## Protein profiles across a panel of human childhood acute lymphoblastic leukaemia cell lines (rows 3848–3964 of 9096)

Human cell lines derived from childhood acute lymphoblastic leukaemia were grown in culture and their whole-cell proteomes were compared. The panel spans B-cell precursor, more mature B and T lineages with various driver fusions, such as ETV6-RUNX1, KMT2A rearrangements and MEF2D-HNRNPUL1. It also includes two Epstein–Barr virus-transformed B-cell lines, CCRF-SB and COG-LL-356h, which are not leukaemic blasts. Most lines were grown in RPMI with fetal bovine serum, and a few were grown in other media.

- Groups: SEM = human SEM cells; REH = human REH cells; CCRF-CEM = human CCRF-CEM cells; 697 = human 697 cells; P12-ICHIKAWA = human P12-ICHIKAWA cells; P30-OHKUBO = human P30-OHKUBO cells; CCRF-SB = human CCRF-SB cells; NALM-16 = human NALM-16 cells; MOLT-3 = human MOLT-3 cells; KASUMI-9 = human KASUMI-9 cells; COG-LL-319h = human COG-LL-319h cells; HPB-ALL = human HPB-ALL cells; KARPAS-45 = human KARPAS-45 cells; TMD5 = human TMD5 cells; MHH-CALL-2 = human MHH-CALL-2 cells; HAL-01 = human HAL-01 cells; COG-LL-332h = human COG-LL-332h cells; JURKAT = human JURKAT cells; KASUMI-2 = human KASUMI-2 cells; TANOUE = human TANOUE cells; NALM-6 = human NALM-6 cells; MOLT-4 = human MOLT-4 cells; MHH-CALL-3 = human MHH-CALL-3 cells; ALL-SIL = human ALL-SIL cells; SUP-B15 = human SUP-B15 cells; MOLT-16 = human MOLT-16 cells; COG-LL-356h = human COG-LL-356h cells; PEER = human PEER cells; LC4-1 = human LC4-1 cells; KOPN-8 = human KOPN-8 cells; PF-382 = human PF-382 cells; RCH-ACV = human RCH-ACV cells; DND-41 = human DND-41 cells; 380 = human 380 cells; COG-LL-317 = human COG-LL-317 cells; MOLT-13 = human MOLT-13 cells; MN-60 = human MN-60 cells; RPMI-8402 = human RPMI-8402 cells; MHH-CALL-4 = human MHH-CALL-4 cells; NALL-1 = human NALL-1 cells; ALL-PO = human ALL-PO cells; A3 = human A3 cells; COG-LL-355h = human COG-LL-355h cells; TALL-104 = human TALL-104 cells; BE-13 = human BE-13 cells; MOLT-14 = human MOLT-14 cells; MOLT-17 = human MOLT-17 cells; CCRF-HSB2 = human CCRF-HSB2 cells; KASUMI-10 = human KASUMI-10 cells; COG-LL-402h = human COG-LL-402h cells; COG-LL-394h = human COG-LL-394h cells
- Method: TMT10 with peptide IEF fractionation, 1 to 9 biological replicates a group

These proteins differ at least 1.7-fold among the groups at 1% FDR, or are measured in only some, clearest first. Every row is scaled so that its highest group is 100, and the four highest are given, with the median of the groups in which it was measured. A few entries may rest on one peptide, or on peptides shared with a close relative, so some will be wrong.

- (Lyso)-N-acylphosphatidylethanolamine lipase (ABHD4) [Q8TB40]: ALL-PO (100), SUP-B15 (57), SEM (50), NALL-1 (50), median of 51 (23)
- Transcription factor SOX-4 (SOX4) [Q06945]: MOLT-14 (100), KARPAS-45 (95), COG-LL-317 (94), MOLT-4 (93), median of 51 (56)
- Sarcoplasmic/endoplasmic reticulum calcium ATPase 3 (ATP2A3) [Q93084]: MOLT-13 (100), PF-382 (83), COG-LL-317 (77), P12-ICHIKAWA (71), median of 32 (34)
- pyridoxal kinase (PDXK) [ENSP00000420708.1]: COG-LL-394h (100), TALL-104 (98), COG-LL-356h (86), MHH-CALL-2 (82), median of 51 (49)
- Structural maintenance of chromosomes protein 6 (SMC6) [Q96SB8]: COG-LL-394h (100), COG-LL-355h (98), MHH-CALL-4 (93), 380 (91), median of 51 (74)
- E3 ubiquitin-protein ligase ZNRF2 (ZNRF2) [Q8NHG8]: COG-LL-394h (100), COG-LL-402h (72), MHH-CALL-3 (64), SUP-B15 (63), median of 51 (48)
- Eukaryotic peptide chain release factor GTP-binding subunit ERF3B (GSPT2) [Q8IYD1]: 697 (100), REH (99), HPB-ALL (88), COG-LL-402h (85), median of 51 (67)
- Adenosine 5'-monophosphoramidase HINT2 (HINT2) [Q9BX68]: TALL-104 (100), HPB-ALL (93), BE-13 (88), CCRF-CEM (86), median of 51 (65)
- Mitochondrial chaperone BCS1 (BCS1L) [Q9Y276]: TANOUE (100), MN-60 (84), 697 (83), COG-LL-356h (77), median of 51 (57)
- BTB/POZ domain-containing protein KCTD21 (KCTD21) [Q4G0X4]: TALL-104 (100), CCRF-HSB2 (69), KASUMI-10 (59), DND-41 (57), median of 51 (32)
- DNA-directed DNA/RNA polymerase mu (POLM) [Q9NP87]: HPB-ALL (100), MOLT-16 (91), NALM-6 (91), TANOUE (87), median of 51 (55)
- EARP and GARP complex-interacting protein 1 (EIPR1) [Q53HC9]: LC4-1 (100), MN-60 (93), MHH-CALL-3 (93), MOLT-13 (92), median of 51 (79)
- Xaa-Pro dipeptidase (PEPD) [P12955]: BE-13 (100), MOLT-16 (90), PEER (89), KASUMI-10 (83), median of 51 (55)
- ADP-ribosylation factor-like protein 8A (ARL8A) [Q96BM9]: COG-LL-355h (100), COG-LL-394h (92), TALL-104 (87), COG-LL-402h (86), median of 51 (52)
- GDP-fucose transporter 1 (SLC35C1) [Q96A29]: TALL-104 (100), CCRF-HSB2 (68), A3 (62), DND-41 (52), median of 50 (38)
- Transmembrane protein 161A (TMEM161A) [Q9NX61]: ALL-PO (100), PEER (91), A3 (86), BE-13 (82), median of 51 (54)
- Arylsulfatase B (ARSB) [P15848]: KASUMI-10 (100), TALL-104 (88), COG-LL-355h (78), COG-LL-332h (67), median of 51 (44)
- Cyclin-dependent kinase 19 (CDK19) [Q9BWU1]: 380 (100), COG-LL-319h (99), KASUMI-10 (90), KASUMI-9 (82), median of 51 (60)
- Interleukin-27 subunit beta (EBI3) [Q14213]: CCRF-SB (100), COG-LL-356h (78), BE-13 (15), MOLT-17 (14), median of 27 (10)
- Chromobox protein homolog 8 (CBX8) [Q9HC52]: ALL-PO (100), REH (96), NALL-1 (95), MOLT-3 (94), median of 51 (72)
- Tubulin beta-3 chain (TUBB3) [Q13509]: SUP-B15 (100), RCH-ACV (91), TANOUE (89), HAL-01 (86), median of 51 (24)
- Zinc finger protein 3 (ZNF3) [P17036]: SEM (100), KASUMI-9 (84), KASUMI-2 (80), MOLT-4 (77), median of 51 (55)
- Occludin (OCLN) [Q16625]: COG-LL-356h (100), CCRF-SB (72), PEER (42), PF-382 (40), median of 41 (11)
- DNA repair protein RAD51 homolog 4 (RAD51D) [O75771]: MOLT-13 (100), PEER (93), MOLT-3 (91), MOLT-4 (82), median of 51 (63)
- Uridine phosphorylase 1 (UPP1) [Q16831]: TALL-104 (100), COG-LL-356h (56), CCRF-CEM (44), MN-60 (42), median of 38 (10)
- Glutathione S-transferase theta-1 (GSTT1) [P30711]: CCRF-SB (100), COG-LL-402h (76), MHH-CALL-2 (72), COG-LL-356h (50), median of 46 (14)
- Transmembrane protein C16orf54 (C16orf54) [Q6UWD8]: COG-LL-317 (100), P12-ICHIKAWA (91), TALL-104 (83), CCRF-CEM (72), median of 51 (39)
- Vesicle transport protein SFT2C (SFT2D3) [Q587I9]: PEER (100), HPB-ALL (94), DND-41 (92), RPMI-8402 (91), median of 51 (68)
- LIX1-like protein (LIX1L) [Q8IVB5]: TALL-104 (100), NALM-6 (99), CCRF-HSB2 (99), NALM-16 (98), median of 51 (74)
- tRNA (guanine(6)-N(2))-methyltransferase THUMP3 (THUMPD3) [Q9BV44]: PEER (100), MOLT-4 (96), KARPAS-45 (92), A3 (92), median of 51 (67)
- Very-long-chain (3R)-3-hydroxyacyl-CoA dehydratase 2 (HACD2) [Q6Y1H2]: TMD5 (100), MHH-CALL-2 (96), NALM-16 (70), P30-OHKUBO (63), median of 51 (43)
- Zinc finger protein 281 (ZNF281) [Q9Y2X9]: 697 (100), TANOUE (91), P12-ICHIKAWA (91), SUP-B15 (91), median of 51 (69)
- collagen type III alpha 1 chain (COL3A1) [ENSP00000315243.6]: KASUMI-10 (100), DND-41 (55), PF-382 (49), COG-LL-317 (45), median of 37 (10)
- Ankyrin repeat and IBR domain-containing protein 1 (ANKIB1) [Q9P2G1]: CCRF-SB (100), COG-LL-356h (99), JURKAT (64), KASUMI-10 (60), median of 51 (50)
- Zinc transporter ZIP6 (SLC39A6) [Q13433]: CCRF-HSB2 (100), NALM-16 (89), 697 (84), REH (75), median of 51 (51)
- Activating signal cointegrator 1 complex subunit 3 (ASCC3) [Q8N3C0]: TALL-104 (100), MOLT-17 (94), ALL-SIL (90), COG-LL-332h (89), median of 51 (71)
- Charged multivesicular body protein 5 (CHMP5) [Q9NZZ3]: CCRF-SB (100), COG-LL-356h (89), MN-60 (82), JURKAT (81), median of 51 (60)
- DNA repair endonuclease XPF (ERCC4) [Q92889]: KARPAS-45 (100), HPB-ALL (94), A3 (79), CCRF-CEM (78), median of 51 (67)
- Protein NDRG3 (NDRG3) [Q9UGV2]: DND-41 (100), TALL-104 (88), BE-13 (84), CCRF-CEM (77), median of 51 (50)
- Fc fragment of IgE receptor II (FCER2) [ENSP00000353178.4]: COG-LL-356h (100), CCRF-SB (82), MOLT-3 (15), KASUMI-10 (13), median of 51 (4)
- Chromobox protein homolog 5 (CBX5) [P45973]: 380 (100), TMD5 (95), COG-LL-319h (88), HPB-ALL (85), median of 51 (74)
- Protein FAM117A (FAM117A) [Q9C073]: P12-ICHIKAWA (100), PEER (95), BE-13 (89), COG-LL-332h (88), median of 51 (50)
- Rho GTPase-activating protein 21 (ARHGAP21) [Q5T5U3]: SUP-B15 (100), MOLT-4 (94), RCH-ACV (93), TMD5 (88), median of 49 (63)
- Dehydrogenase/reductase SDR family member 6 (BDH2) [Q9BUT1]: BE-13 (100), COG-LL-394h (97), PEER (96), COG-LL-317 (95), median of 51 (65)
- Uncharacterized protein C1orf50 (C1orf50) [Q9BV19]: CCRF-SB (100), PEER (87), COG-LL-356h (84), BE-13 (83), median of 51 (64)
- GPI-anchor transamidase (PIGK) [Q92643]: CCRF-CEM (100), ALL-PO (87), TALL-104 (81), DND-41 (78), median of 51 (64)
- Fas binding factor 1 (FBF1) [ENSP00000324292.7]: MOLT-3 (100), COG-LL-317 (76), P12-ICHIKAWA (75), MHH-CALL-2 (70), median of 51 (46)
- Protein NipSnap homolog 1 (NIPSNAP1) [Q9BPW8]: LC4-1 (100), KASUMI-9 (96), 697 (91), P30-OHKUBO (78), median of 51 (58)
- Interleukin-1 receptor-associated kinase 4 (IRAK4) [Q9NWZ3]: TALL-104 (100), ALL-PO (92), COG-LL-394h (83), BE-13 (80), median of 51 (56)
- Oligoribonuclease, mitochondrial (REXO2) [Q9Y3B8]: JURKAT (100), A3 (84), KASUMI-10 (82), TANOUE (82), median of 51 (50)
- 2,4-dienoyl-CoA reductase 2 (DECR2) [ENSP00000400374.2]: 697 (100), A3 (96), KASUMI-10 (73), P30-OHKUBO (73), median of 51 (50)
- Zinc finger protein 20 (ZNF20) [P17024]: HPB-ALL (100), KASUMI-9 (84), KOPN-8 (83), COG-LL-402h (82), median of 51 (65)
- Nuclear receptor coactivator 3 (NCOA3) [Q9Y6Q9]: KOPN-8 (100), COG-LL-356h (83), KASUMI-10 (79), MHH-CALL-4 (78), median of 51 (49)
- TBC1 domain family member 10A (TBC1D10A) [Q9BXI6]: MOLT-13 (100), DND-41 (89), COG-LL-317 (88), RPMI-8402 (86), median of 51 (47)
- Ribosomal protein eS27-like (RPS27L) [Q71UM5]: KASUMI-10 (100), TALL-104 (98), CCRF-SB (93), MN-60 (91), median of 51 (65)
- USP6 N-terminal-like protein (USP6NL) [Q92738]: COG-LL-355h (100), KOPN-8 (96), KASUMI-2 (93), 697 (91), median of 51 (73)
- AP-1 complex subunit sigma-2 (AP1S2) [P56377]: NALM-16 (100), KOPN-8 (93), PEER (91), COG-LL-319h (91), median of 51 (56)
- family with sequence similarity 200 member A (FAM200A) [ENSP00000386191.2]: MOLT-4 (100), SEM (90), MOLT-3 (84), KASUMI-2 (82), median of 46 (53)
- component of oligomeric golgi complex 4 (COG4) [ENSP00000315775.5]: TANOUE (100), MN-60 (84), KASUMI-10 (74), ALL-PO (74), median of 51 (59)
- Zinc finger protein 594 (ZNF594) [Q96JF6]: COG-LL-319h (100), SEM (77), RCH-ACV (70), MHH-CALL-3 (63), median of 50 (40)
- Lysosomal cobalamin transporter ABCD4 (ABCD4) [O14678]: NALM-16 (100), PEER (51), ALL-SIL (49), BE-13 (48), median of 51 (34)
- Ubiquitin carboxyl-terminal hydrolase MINDY-1 (MINDY1) [Q8N5J2]: TALL-104 (100), 697 (62), TMD5 (59), KOPN-8 (59), median of 51 (47)
- Serine/threonine-protein kinase ULK1 (ULK1) [O75385]: COG-LL-317 (100), MOLT-13 (99), JURKAT (90), CCRF-HSB2 (89), median of 51 (61)
- Haloacid dehalogenase-like hydrolase domain-containing protein 2 (HDHD2) [Q9H0R4]: COG-LL-394h (100), MHH-CALL-2 (59), NALM-16 (54), COG-LL-355h (49), median of 51 (33)
- Glia maturation factor beta (GMFB) [P60983]: MN-60 (100), COG-LL-356h (84), CCRF-SB (81), KARPAS-45 (69), median of 51 (56)
- UPF0488 protein C8orf33 (C8orf33) [Q9H7E9]: 697 (100), SUP-B15 (99), TANOUE (92), MOLT-4 (84), median of 51 (65)
- Protein-lysine N-methyltransferase EEF2KMT (EEF2KMT) [Q96G04]: A3 (100), JURKAT (88), MOLT-16 (83), KARPAS-45 (74), median of 51 (50)
- drebrin 1 (DBN1) [ENSP00000422854.1]: COG-LL-319h (100), COG-LL-402h (98), HAL-01 (98), 697 (95), median of 51 (56)
- Putative peptidyl-tRNA hydrolase PTRHD1 (PTRHD1) [Q6GMV3]: MN-60 (100), KARPAS-45 (88), CCRF-HSB2 (87), COG-LL-332h (78), median of 51 (61)
- StAR-related lipid transfer protein 4 (STARD4) [Q96DR4]: DND-41 (100), CCRF-SB (99), COG-LL-356h (98), JURKAT (90), median of 51 (61)
- selenoprotein H (SELENOH) [ENSP00000481984.1]: COG-LL-394h (100), COG-LL-332h (64), KASUMI-10 (63), TALL-104 (61), median of 51 (15)
- Ubiquitin carboxyl-terminal hydrolase 14 (USP14) [P54578]: JURKAT (100), MHH-CALL-2 (77), NALM-16 (73), DND-41 (71), median of 51 (56)
- High mobility group protein B3 (HMGB3) [O15347]: KASUMI-10 (100), DND-41 (99), HPB-ALL (97), CCRF-HSB2 (97), median of 51 (75)
- Kelch-like protein 15 (KLHL15) [Q96M94]: KASUMI-10 (100), TANOUE (75), COG-LL-355h (71), COG-LL-394h (70), median of 51 (49)
- RELT-like protein 1 (RELL1) [Q8IUW5]: TALL-104 (100), NALM-16 (77), MHH-CALL-2 (68), NALL-1 (65), median of 51 (40)
- protein tyrosine phosphatase non-receptor type 9 (PTPN9) [ENSP00000303554.3]: TALL-104 (100), P30-OHKUBO (71), LC4-1 (69), CCRF-HSB2 (69), median of 51 (54)
- Protein diaphanous homolog 3 (DIAPH3) [Q9NSV4]: MOLT-17 (100), BE-13 (73), HAL-01 (70), CCRF-CEM (70), median of 51 (52)
- ATP-dependent DNA helicase DDX11 (DDX11) [Q96FC9]: JURKAT (100), MOLT-16 (79), A3 (79), P12-ICHIKAWA (74), median of 51 (45)
- CAP-Gly domain-containing linker protein 1 (CLIP1) [P30622]: TALL-104 (100), COG-LL-356h (79), COG-LL-332h (74), CCRF-SB (72), median of 51 (47)
- receptor accessory protein 2 (REEP2) [ENSP00000422530.1]: NALM-16 (100), CCRF-HSB2 (48), A3 (44), KARPAS-45 (42), median of 47 (22)
- Tyrosine-protein phosphatase non-receptor type 1 (PTPN1) [P18031]: TALL-104 (100), COG-LL-356h (84), KOPN-8 (82), CCRF-SB (72), median of 51 (55)
- Zinc finger protein 69 (ZNF69) [Q9UC07]: RCH-ACV (100), KASUMI-9 (89), BE-13 (68), SUP-B15 (56), median of 49 (27)
- Synaptosomal-associated protein 23 (SNAP23) [O00161]: COG-LL-356h (100), CCRF-SB (95), COG-LL-355h (82), ALL-PO (82), median of 51 (62)
- Serine hydroxymethyltransferase, cytosolic (SHMT1) [P34896]: KARPAS-45 (100), MOLT-3 (97), COG-LL-394h (96), PEER (94), median of 51 (67)
- Pancreatic progenitor cell differentiation and proliferation factor (PPDPF) [Q9H3Y8]: RPMI-8402 (100), NALM-16 (65), TALL-104 (64), MHH-CALL-4 (62), median of 51 (43)
- Epimerase family protein SDR39U1 (SDR39U1) [Q9NRG7]: COG-LL-394h (100), COG-LL-355h (88), TMD5 (65), MHH-CALL-4 (65), median of 51 (39)
- SH2 domain-containing protein 3C (SH2D3C) [Q8N5H7]: TALL-104 (100), COG-LL-394h (96), MHH-CALL-4 (80), CCRF-HSB2 (78), median of 51 (53)
- Transmembrane protein 131-like (TMEM131L) [A2VDJ0]: COG-LL-402h (100), KARPAS-45 (95), MN-60 (82), 697 (78), median of 51 (34)
- 2-iminobutanoate/2-iminopropanoate deaminase (RIDA) [P52758]: COG-LL-356h (100), MN-60 (85), KASUMI-10 (82), KARPAS-45 (76), median of 51 (45)
- Protein-lysine N-trimethyltransferase SMYD5 (SMYD5) [Q6GMV2]: A3 (100), JURKAT (90), PEER (88), BE-13 (88), median of 51 (61)
- DCC-interacting protein 13-alpha (APPL1) [Q9UKG1]: COG-LL-394h (100), MHH-CALL-3 (75), COG-LL-319h (73), 380 (71), median of 51 (58)
- Proteasome activator complex subunit 4 (PSME4) [Q14997]: MN-60 (100), 697 (80), TALL-104 (72), CCRF-SB (68), median of 51 (53)
- DCC-interacting protein 13-beta (APPL2) [Q8NEU8]: TALL-104 (100), KASUMI-10 (98), KOPN-8 (95), CCRF-CEM (82), median of 51 (62)
- Protein mono-ADP-ribosyltransferase PARP16 (PARP16) [Q8N5Y8]: COG-LL-394h (100), MHH-CALL-2 (91), 697 (87), ALL-SIL (86), median of 51 (68)
- RPA-interacting protein (RPAIN) [Q86UA6]: COG-LL-394h (100), KARPAS-45 (79), MOLT-3 (69), PEER (68), median of 51 (50)
- Interferon-stimulated 20 kDa exonuclease-like 2 (ISG20L2) [Q9H9L3]: MN-60 (100), TANOUE (99), REH (85), NALL-1 (79), median of 51 (59)
- Intraflagellar transport protein 27 homolog (IFT27) [Q9BW83]: KASUMI-10 (100), DND-41 (96), KARPAS-45 (96), REH (93), median of 51 (65)
- A-kinase anchor protein 11 (AKAP11) [Q9UKA4]: TANOUE (100), COG-LL-394h (98), TALL-104 (86), COG-LL-355h (79), median of 51 (57)
- Lipolysis-stimulated lipoprotein receptor (LSR) [Q86X29]: CCRF-SB (100), COG-LL-356h (94), MHH-CALL-2 (91), TALL-104 (41), median of 43 (13)
- Inhibitor of growth protein 4 (ING4) [Q9UNL4]: KASUMI-10 (100), COG-LL-319h (86), COG-LL-394h (84), 380 (84), median of 51 (63)
- Coilin (COIL) [P38432]: ALL-PO (100), HPB-ALL (96), ALL-SIL (93), SEM (87), median of 51 (70)
- Fibronectin (FN1) [P02751]: KASUMI-10 (100), MN-60 (30), COG-LL-394h (26), COG-LL-317 (21), median of 51 (12)
- Activated RNA polymerase II transcriptional coactivator p15 (SUB1) [P53999]: HPB-ALL (100), CCRF-SB (96), BE-13 (92), TANOUE (91), median of 51 (69)
- GTP-binding protein Rit1 (RIT1) [Q92963]: COG-LL-356h (100), NALM-16 (94), TALL-104 (79), COG-LL-394h (73), median of 51 (31)
- Zinc finger and BTB domain-containing protein 4 (ZBTB4) [Q9P1Z0]: COG-LL-355h (100), LC4-1 (71), TALL-104 (71), CCRF-HSB2 (71), median of 51 (43)
- Transcription termination factor 1 (TTF1) [Q15361]: KOPN-8 (100), MHH-CALL-3 (97), JURKAT (87), MOLT-16 (87), median of 51 (61)
- Phosphopantothenoylcysteine decarboxylase (PPCDC) [Q96CD2]: COG-LL-394h (100), KOPN-8 (86), COG-LL-356h (61), MHH-CALL-2 (60), median of 51 (41)
- Caspase recruitment domain-containing protein 6 (CARD6) [Q9BX69]: TANOUE (100), MHH-CALL-2 (98), KASUMI-2 (96), CCRF-SB (91), median of 49 (32)
- attractin like 1 (ATRNL1) [ENSP00000497485.1]: TMD5 (100), COG-LL-319h (45), MHH-CALL-2 (40), HAL-01 (35), median of 20 (15)
- Interferon-induced GTP-binding protein Mx1 (MX1) [P20591]: CCRF-SB (100), COG-LL-356h (89), MN-60 (27), MOLT-3 (17), median of 51 (4)
- Beta-crystallin B1 (CRYBB1) [P53674]: KASUMI-10 (100), TANOUE (67), P30-OHKUBO (55), COG-LL-319h (49), median of 50 (17)
- Leucine-rich repeat and fibronectin type-III domain-containing protein 4 (LRFN4) [Q6PJG9]: TANOUE (100), P12-ICHIKAWA (93), MOLT-14 (88), MOLT-3 (81), median of 51 (53)
- DnaJ homolog subfamily C member 16 (DNAJC16) [Q9Y2G8]: COG-LL-394h (100), ALL-PO (100), A3 (98), KASUMI-10 (95), median of 51 (70)
- Peroxisomal succinyl-coenzyme A thioesterase (ACOT4) [Q8N9L9]: NALM-16 (100), COG-LL-356h (99), LC4-1 (64), TALL-104 (59), median of 37 (15)
- Antizyme inhibitor 2 (AZIN2) [Q96A70]: MOLT-14 (100), MOLT-13 (87), RPMI-8402 (79), COG-LL-317 (72), median of 41 (54)
- Ester hydrolase C11orf54 (C11orf54) [Q9H0W9]: COG-LL-394h (100), COG-LL-402h (97), TALL-104 (90), NALL-1 (88), median of 51 (51)
- E3 ubiquitin-protein ligase TRIM58 (TRIM58) [Q8NG06]: SEM (100), RCH-ACV (46), MOLT-13 (41), HPB-ALL (41), median of 32 (22)